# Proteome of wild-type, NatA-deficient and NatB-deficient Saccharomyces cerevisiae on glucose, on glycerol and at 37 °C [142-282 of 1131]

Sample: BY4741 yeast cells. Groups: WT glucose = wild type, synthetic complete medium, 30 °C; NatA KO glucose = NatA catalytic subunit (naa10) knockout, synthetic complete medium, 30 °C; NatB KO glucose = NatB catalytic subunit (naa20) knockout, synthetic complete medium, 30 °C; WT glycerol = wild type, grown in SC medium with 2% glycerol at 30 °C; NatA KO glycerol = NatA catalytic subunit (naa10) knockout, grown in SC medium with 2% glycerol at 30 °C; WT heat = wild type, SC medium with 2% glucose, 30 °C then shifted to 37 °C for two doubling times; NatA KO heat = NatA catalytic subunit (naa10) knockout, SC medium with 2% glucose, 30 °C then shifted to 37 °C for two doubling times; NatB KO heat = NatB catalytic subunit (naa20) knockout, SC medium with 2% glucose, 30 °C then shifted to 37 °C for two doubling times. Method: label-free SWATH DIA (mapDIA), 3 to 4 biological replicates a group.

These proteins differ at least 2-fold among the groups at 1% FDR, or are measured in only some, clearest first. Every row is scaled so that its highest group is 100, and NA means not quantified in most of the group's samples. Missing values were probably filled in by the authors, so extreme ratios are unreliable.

| symbol | protein | WT glucose | NatA KO glucose | NatB KO glucose | WT glycerol | NatA KO glycerol | WT heat | NatA KO heat | NatB KO heat |
| --- | --- | --- | --- | --- | --- | --- | --- | --- | --- |
| PRX1 | Peroxiredoxin PRX1, mitochondrial | 8 | 7 | 22 | 79 | 100 | 12 | 16 | 24 |
| CYS3 | Cystathionine gamma-lyase | 65 | 64 | 100 | 30 | 17 | 74 | 65 | 75 |
| ARG8 | Acetylornithine aminotransferase, mitochondrial | 47 | 33 | 16 | 28 | 32 | 100 | 48 | 21 |
| COX6 | Cytochrome c oxidase subunit 6, mitochondrial | 13 | 10 | 18 | 100 | 67 | 12 | 12 | 13 |
| SDS24 | Protein SDS24 | 16 | 20 | 22 | 42 | 100 | 13 | 21 | 38 |
| NNR1 | NAD(P)H-hydrate epimerase | 12 | 16 | 25 | 65 | 100 | 14 | 14 | 25 |
| KEL3 | Kelch repeat-containing protein 3 | 69 | 68 | 35 | 24 | 30 | 100 | 92 | 48 |
| RKI1 | Ribose-5-phosphate isomerase | 45 | 43 | 34 | 100 | 80 | 40 | 30 | 23 |
| GTT1 | Glutathione S-transferase 1 | 29 | 33 | 56 | 67 | 100 | 18 | 33 | 44 |
| 2/YLR258W/YFR015C |  | 14 | 7 | 15 | 97 | 100 | 15 | 17 | 23 |
| SOL4 | 6-phosphogluconolactonase 4 | 7 | 6 | 20 | 51 | 100 | 12 | 16 | 32 |
| YLR179C | Uncharacterized protein YLR179C | 59 | 78 | 100 | 15 | 18 | 34 | 48 | 76 |
| RDL1 | Thiosulfate:glutathione sulfurtransferase | 20 | 25 | 16 | 94 | 100 | 25 | 26 | 18 |
| MET3 | Sulfate adenylyltransferase | 91 | 54 | 84 | 100 | 16 | 40 | 20 | 73 |
| TMA17 | Translation machinery-associated protein 17 | 32 | 32 | 79 | 87 | 100 | 12 | 17 | 24 |
| NPY1 | NAD-capped RNA hydrolase NPY1 | 76 | 28 | 98 | 59 | 25 | 79 | 42 | 100 |
| 3/YMR056C/YBR085W/YBL030C |  | 52 | 38 | 50 | 97 | 100 | 20 | 28 | 46 |
| HSC82 | ATP-dependent molecular chaperone HSC82 | 60 | 81 | 100 | 13 | 11 | 42 | 36 | 76 |
| ATP20 | ATP synthase subunit g, mitochondrial | 54 | 17 | 53 | 100 | 59 | 15 | 12 | 15 |
| URA4 | Dihydroorotase | 86 | 31 | 18 | 33 | 22 | 100 | 44 | 24 |
| ALD2 | Aldehyde dehydrogenase [NAD(P)+] 1 | 13 | 10 | 18 | 54 | 100 | 16 | 18 | 25 |
| YML131W | Uncharacterized membrane protein YML131W | 11 | 16 | 17 | 90 | 100 | 19 | 30 | 26 |
| NDE1 | External NADH-ubiquinone oxidoreductase 1, mitochondrial | 44 | 27 | 32 | 100 | 93 | 28 | 14 | 28 |
| 2/YKL148C/YJL045W |  | 10 | 6 | 9 | 56 | 100 | 8 | 8 | 12 |
| BNA5 | Kynureninase | 43 | 18 | 43 | 100 | 25 | 55 | 31 | 39 |
| SSA4 | Heat shock protein SSA4 | 11 | 10 | 56 | 44 | 31 | 45 | 40 | 100 |
| ERG3 | Delta(7)-sterol 5(6)-desaturase ERG3 | 64 | 26 | 11 | 71 | 57 | 100 | 79 | 10 |
| MGM101 | Mitochondrial genome maintenance protein MGM101 | 36 | 30 | 25 | 100 | 90 | 32 | 20 | 28 |
| PUT2 | Delta-1-pyrroline-5-carboxylate dehydrogenase, mitochondrial | 21 | 17 | 38 | 100 | 97 | 23 | 19 | 36 |
| YMR196W | Uncharacterized protein YMR196W | 13 | 10 | 19 | 100 | 98 | 14 | 23 | 37 |
| 2/YJR109C/YJL130C |  | 96 | 88 | 71 | 65 | 21 | 77 | 100 | 66 |
| 2/YBR085W/YBL030C |  | 17 | 13 | 13 | 100 | 61 | 20 | 19 | 23 |
| TPS1 | Alpha,alpha-trehalose-phosphate synthase [UDP-forming] 56 kDa subunit | 16 | 14 | 10 | 75 | 100 | 26 | 25 | 26 |
| MIR1 | Mitochondrial phosphate carrier protein | 22 | 16 | 20 | 100 | 73 | 23 | 22 | 27 |
| YHR138C | Uncharacterized protein YHR138C | 13 | 16 | 42 | 73 | 100 | 15 | 39 | 44 |
| PHO84 | Inorganic phosphate transporter PHO84 | 79 | 100 | 19 | 6 | 17 | 17 | 7 | 5 |
| SER3 | D-3-phosphoglycerate dehydrogenase 1 | 63 | 100 | 52 | 15 | 20 | 55 | 51 | 42 |
| YNL134C | Uncharacterized protein YNL134C | 29 | 34 | 21 | 70 | 100 | 48 | 45 | 22 |
| GPX2 | Glutathione peroxidase-like peroxiredoxin 2 | 56 | 91 | 100 | 18 | 14 | 28 | 52 | 55 |
| ERG4 | Delta(24(24(1)))-sterol reductase ERG4 | 52 | 48 | 66 | 19 | 16 | 34 | 36 | 100 |
| URA7 | CTP synthase 1 | 80 | 80 | 46 | 31 | 33 | 88 | 100 | 45 |
| MDG1 | Signal transduction protein MDG1 | 28 | 25 | 29 | 100 | 79 | 22 | 24 | 15 |
| PMA1 | Plasma membrane ATPase 1 | 81 | 92 | 83 | 13 | 19 | 57 | 72 | 100 |
| RNH70 | RNA exonuclease 1 | 16 | 20 | 16 | 100 | 61 | 37 | 11 | 10 |
| MET6 | 5-methyltetrahydropteroyltriglutamate--homocysteine methyltransferase | 100 | 51 | 67 | 12 | 10 | 36 | 26 | 36 |
| ALD6 | Magnesium-activated aldehyde dehydrogenase, cytosolic | 43 | 32 | 24 | 100 | 53 | 61 | 26 | 26 |
| ACC1 | Acetyl-CoA carboxylase | 52 | 42 | 24 | 100 | 95 | 55 | 30 | 35 |
| STF1 | F(1)-ATPase inhibitor STF1, mitochondrial | 11 | 10 | 25 | 98 | 100 | 15 | 17 | 19 |
| SAM3 | S-adenosylmethionine permease SAM3 | 100 | 93 | 98 | 13 | 14 | 35 | 81 | 57 |
| TFS1 | Carboxypeptidase Y inhibitor | 11 | 10 | 18 | 51 | 100 | 17 | 18 | 27 |
| TPK2 | cAMP-dependent protein kinase type 2 | 23 | 24 | 19 | 79 | 100 | 16 | 13 | 20 |
| UGA1 | 4-aminobutyrate aminotransferase | 16 | 24 | 25 | 64 | 100 | 27 | 42 | 39 |
| LPD1 | Dihydrolipoyl dehydrogenase, mitochondrial | 20 | 20 | 21 | 100 | 88 | 20 | 20 | 22 |
| TDA10 | Probable ATP-dependent kinase TDA10 | 22 | 18 | 14 | 100 | 92 | 16 | 17 | 18 |
| MIC60 | MICOS complex subunit MIC60 | 22 | 23 | 21 | 100 | 76 | 24 | 27 | 23 |
| LSP1 | Sphingolipid long chain base-responsive protein LSP1 | 29 | 28 | 54 | 100 | 98 | 22 | 22 | 36 |
| BIO2 | Biotin synthase, mitochondrial | 46 | 37 | 75 | 25 | 21 | 63 | 69 | 100 |
| SOD2 | Superoxide dismutase [Mn], mitochondrial | 16 | 15 | 20 | 89 | 100 | 18 | 18 | 20 |
| ATP3 | ATP synthase subunit gamma, mitochondrial | 25 | 25 | 24 | 79 | 100 | 16 | 16 | 19 |
| SDH8 | Succinate dehydrogenase assembly factor 4, mitochondrial | 19 | 17 | 29 | 100 | 85 | 20 | 17 | 20 |
| CCP1 | Cytochrome c peroxidase, mitochondrial | 22 | 15 | 42 | 100 | 99 | 34 | 23 | 52 |
| POR1 | Non-selective voltage-gated ion channel 1 | 17 | 16 | 25 | 100 | 73 | 20 | 21 | 27 |
| KRS1 | Lysine--tRNA ligase, cytoplasmic | 98 | 94 | 75 | 29 | 26 | 83 | 100 | 78 |
| SHM2 | Serine hydroxymethyltransferase, cytosolic | 80 | 100 | 72 | 27 | 23 | 79 | 77 | 64 |
| EHD3 | Small ribosomal subunit protein mS47 | 32 | 36 | 21 | 100 | 93 | 35 | 35 | 21 |
| EFG1 | rRNA-processing protein EFG1 | 65 | 73 | 100 | 13 | 23 | 50 | 52 | 62 |
| ARO9 | Aromatic amino acid aminotransferase 2 | 32 | 13 | 14 | 58 | 100 | 32 | 23 | 18 |
| GAD1 | Glutamate decarboxylase | 17 | 11 | 27 | 47 | 100 | 16 | 20 | 43 |
| APE1 | Vacuolar aminopeptidase 1 | 13 | 18 | 15 | 52 | 100 | 21 | 48 | 26 |
| HMF1 | Protein HMF1 | 51 | 80 | 39 | 75 | 100 | 27 | 50 | 28 |
| NCE103 | Carbonic anhydrase | 30 | 17 | 27 | 100 | 35 | 36 | 23 | 40 |
| 2/YHR215W/YAR071W |  | 57 | 100 | 61 | 13 | 12 | 22 | 16 | 52 |
| COX13 | Cytochrome c oxidase subunit 13, mitochondrial | 28 | 23 | 60 | 80 | 100 | 19 | 16 | 26 |
| ADE6 | Phosphoribosylformylglycinamidine synthase | 53 | 90 | 32 | 39 | 49 | 55 | 100 | 37 |
| ETR1 | Enoyl-[acyl-carrier-protein] reductase, mitochondrial | 17 | 20 | 29 | 100 | 98 | 19 | 21 | 26 |
| LYS20 | Homocitrate synthase, cytosolic isozyme | 67 | 100 | 46 | 16 | 25 | 47 | 91 | 45 |
| ARG3 | Ornithine carbamoyltransferase | 67 | 49 | 39 | 51 | 26 | 100 | 71 | 47 |
| CPR1 | Peptidyl-prolyl cis-trans isomerase | 41 | 47 | 25 | 94 | 100 | 65 | 38 | 24 |
| PST2 | Protoplast secreted protein 2 | 15 | 12 | 16 | 75 | 100 | 24 | 26 | 21 |
| PUS7 | Multisubstrate pseudouridine synthase 7 | 89 | 100 | 39 | 21 | 20 | 42 | 45 | 31 |
| HAS1 | ATP-dependent RNA helicase HAS1 | 90 | 73 | 64 | 35 | 31 | 100 | 99 | 81 |
| GSY2 | Glycogen [starch] synthase isoform 2 | 25 | 12 | 24 | 63 | 100 | 13 | 19 | 29 |
| SSE2 | Heat shock protein homolog SSE2 | 20 | 15 | 32 | 93 | 100 | 32 | 30 | 53 |
| NNR2 | ATP-dependent (S)-NAD(P)H-hydrate dehydratase | 11 | 11 | 16 | 58 | 100 | 13 | 29 | 35 |
| PET10 | Protein PET10 | 33 | 28 | 84 | 93 | 56 | 43 | 26 | 100 |
| EGD1 | Nascent polypeptide-associated complex subunit beta-1 | 17 | 27 | 18 | 100 | 79 | 44 | 30 | 19 |
| 2/YJR009C/YJL052W |  | 18 | 32 | 14 | 83 | 100 | 48 | 51 | 31 |
| TSL1 | Trehalose synthase complex regulatory subunit TSL1 | 14 | 12 | 19 | 85 | 100 | 23 | 26 | 35 |
| SSE1 | Heat shock protein homolog SSE1 | 70 | 100 | 85 | 19 | 21 | 61 | 71 | 95 |
| OAC1 | Mitochondrial oxaloacetate transport protein | 100 | 41 | 63 | 17 | 21 | 66 | 42 | 64 |
| PNP1 | Purine nucleoside phosphorylase | 35 | 35 | 22 | 81 | 100 | 56 | 34 | 18 |
| NAT5 | N-alpha-acetyltransferase NAT5 | 88 | 50 | 42 | 100 | 8 | 91 | 14 | 29 |
| MCM2 | DNA replication licensing factor MCM2 | 84 | 73 | 56 | 29 | 18 | 86 | 100 | 72 |
| AIM17 | Probable oxidoreductase AIM17 | 16 | 14 | 23 | 55 | 100 | 18 | 24 | 34 |
| MDH3 | Malate dehydrogenase, peroxisomal | 34 | 34 | 40 | 100 | 58 | 32 | 24 | 32 |
| CCS1 | Superoxide dismutase 1 copper chaperone | 57 | 100 | 60 | 10 | 17 | 29 | 32 | 51 |
| HAM1 | Inosine triphosphate pyrophosphatase | 45 | 100 | 82 | 17 | 55 | 33 | 86 | 42 |
| MRP8 | Uncharacterized protein MRP8 | 44 | 49 | 94 | 100 | 100 | 30 | 37 | 78 |
| YNL108C | Uncharacterized protein YNL108C | 86 | 80 | 85 | 44 | 27 | 96 | 100 | 81 |
| NHP6A | Non-histone chromosomal protein 6A | 36 | 25 | 29 | 100 | 53 | 47 | 24 | 14 |
| QRI1 | UDP-N-acetylglucosamine pyrophosphorylase | 43 | 45 | 24 | 100 | 87 | 66 | 40 | 30 |
| 2/YER103W/YBL075C |  | 10 | 8 | 46 | 100 | 57 | 38 | 36 | 72 |
| 2/YMR205C/YGR240C |  | 81 | 65 | 18 | 76 | 98 | 100 | 86 | 40 |
| UBC7 | Ubiquitin-conjugating enzyme E2 7 | 59 | 71 | 84 | 25 | 33 | 57 | 62 | 100 |
| SDH5 | Succinate dehydrogenase assembly factor 2, mitochondrial | 18 | 23 | 24 | 86 | 100 | 21 | 21 | 18 |
| ACO2 | Homocitrate dehydratase, mitochondrial | 94 | 71 | 100 | 57 | 25 | 91 | 84 | 81 |
| EIS1 | Eisosome protein 1 | 29 | 28 | 41 | 80 | 100 | 22 | 27 | 21 |
| URA8 | CTP synthase 2 | 27 | 15 | 22 | 100 | 55 | 43 | 20 | 45 |
| ARA1 | D-arabinose dehydrogenase [NAD(P)+] heavy chain | 22 | 18 | 29 | 94 | 100 | 24 | 25 | 29 |
| GCV1 | Aminomethyltransferase, mitochondrial | 50 | 41 | 100 | 35 | 27 | 61 | 43 | 75 |
| NCE102 | Non-classical export protein 2 | 19 | 15 | 19 | 100 | 87 | 27 | 27 | 27 |
| TRX3 | Thioredoxin-3, mitochondrial | 13 | 14 | 26 | 88 | 100 | 23 | 26 | 29 |
| YLR413W | Cell membrane protein YLR413W | 100 | 83 | 81 | 21 | 20 | 75 | 58 | 80 |
| UBP15 | Ubiquitin carboxyl-terminal hydrolase 15 | 38 | 37 | 19 | 100 | 75 | 39 | 32 | 33 |
| YHB1 | Flavohemoprotein | 39 | 83 | 100 | 58 | 36 | 29 | 70 | 85 |
| GEA2 | ARF guanine-nucleotide exchange factor 2 | 76 | 63 | 34 | 13 | 12 | 100 | 71 | 73 |
| CAR1 | Arginase | 15 | 16 | 13 | 100 | 94 | 39 | 38 | 32 |
| EXG1 | Glucan 1,3-beta-glucosidase I/II | 41 | 27 | 32 | 100 | 52 | 30 | 29 | 28 |
| YJR096W | Uncharacterized oxidoreductase YJR096W | 15 | 14 | 22 | 69 | 100 | 18 | 23 | 31 |
| FAS2 | Fatty acid synthase subunit alpha | 49 | 37 | 29 | 100 | 64 | 54 | 39 | 32 |
| YHR020W | Putative proline--tRNA ligase YHR020W | 75 | 71 | 54 | 38 | 35 | 100 | 94 | 69 |
| ASP1 | L-asparaginase 1 | 82 | 78 | 65 | 28 | 36 | 90 | 100 | 85 |
| GSP2 | GTP-binding nuclear protein GSP2/CNR2 | 18 | 20 | 29 | 60 | 100 | 20 | 44 | 32 |
| 2/YPR145W/YGR124W |  | 60 | 69 | 49 | 41 | 32 | 76 | 100 | 46 |
| RPP2B | Large ribosomal subunit protein P2B | 52 | 100 | 31 | 6 | 8 | 11 | 16 | 25 |
| CTT1 | Catalase T | 18 | 12 | 17 | 100 | 81 | 16 | 14 | 11 |
| WTM1 | Transcriptional modulator WTM1 | 15 | 14 | 27 | 67 | 100 | 23 | 30 | 34 |
| ARG5,6 | Protein ARG5,6, mitochondrial | 58 | 26 | 48 | 42 | 28 | 100 | 60 | 56 |
| 3/YOL086C/YMR303C/YMR083W |  | 23 | 22 | 18 | 100 | 71 | 29 | 24 | 24 |
| MPM1 | Mitochondrial peculiar membrane protein 1 | 10 | 16 | 23 | 76 | 100 | 13 | 20 | 22 |
| SRY1 | L-threo-3-hydroxyaspartate ammonia-lyase | 50 | 49 | 83 | 23 | 20 | 42 | 69 | 100 |
| 20/YOR343W-B/YOR343W-A/YOR192C-B/YOR192C |  | 57 | 25 | 100 | 26 | 22 | 39 | 20 | 70 |
| 2/YNL014W/YLR249W |  | 81 | 79 | 61 | 35 | 32 | 100 | 96 | 74 |
| ECM29 | Proteasome component ECM29 | 54 | 64 | 59 | 42 | 25 | 69 | 96 | 100 |
| 2/YLR180W/YDR502C |  | 100 | 74 | 99 | 28 | 19 | 63 | 48 | 66 |
| AHA1 | Hsp90 co-chaperone AHA1 | 39 | 52 | 53 | 28 | 30 | 64 | 100 | 98 |
| PDR5 | Pleiotropic ABC efflux transporter of multiple drugs | 56 | 87 | 63 | 21 | 19 | 46 | 60 | 100 |
| HEM1 | 5-aminolevulinate synthase, mitochondrial | 60 | 53 | 31 | 100 | 47 | 60 | 27 | 27 |
| TPD3 | Protein phosphatase PP2A regulatory subunit A | 42 | 47 | 30 | 100 | 100 | 55 | 39 | 39 |
| SEC66 | Translocation protein SEC66 | 91 | 80 | 31 | 74 | 88 | 100 | 57 | 27 |
| NAB3 | Nuclear polyadenylated RNA-binding protein 3 | 50 | 78 | 32 | 62 | 100 | 47 | 27 | 25 |